Serum amino acids and related metabolites in human sepsis-induced direct and indirect ARDS compared with healthy controls

Adult ICU patients with sepsis-induced acute respiratory distress syndrome (ARDS) gave serum within 48 hours of admission. They were classed as direct (pulmonary) ARDS, arising from lung injury such as pneumonia, or indirect (extrapulmonary) ARDS, arising from systemic inflammation due to infection elsewhere. Controls were age- and sex-matched health-screening attendees without acute disease. Amino acids, methylarginines and tryptophan metabolites were quantified by targeted LC-MS/MS after derivatization.

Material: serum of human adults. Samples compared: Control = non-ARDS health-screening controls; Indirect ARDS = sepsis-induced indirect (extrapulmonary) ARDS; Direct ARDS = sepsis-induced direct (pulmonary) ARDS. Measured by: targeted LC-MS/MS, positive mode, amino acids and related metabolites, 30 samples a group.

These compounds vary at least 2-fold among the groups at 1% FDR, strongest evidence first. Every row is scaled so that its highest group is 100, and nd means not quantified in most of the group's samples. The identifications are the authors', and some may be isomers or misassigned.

Molecule	Control	Indirect ARDS	Direct ARDS
Kynurenine	22	100	68
Tryptophan	100	38	27
Serotonin	100	11	26
ADMA	43	100	53
Methionine sulfoxide	43	100	59
Citrulline	100	67	42
Taurine	100	47	78
SDMA	50	100	49

Tryptophan is lower and kynurenine higher in both ARDS groups, the pattern expected from inflammation-driven activation of indoleamine 2,3-dioxygenase. Citrulline falls while ADMA and methionine sulfoxide rise, consistent with disturbed nitric oxide metabolism and oxidative stress; SDMA, which tracks kidney function, is highest in indirect ARDS. Because controls are healthy outpatients, these shifts reflect sepsis and critical illness broadly, and low serum serotonin may partly reflect reduced platelet counts.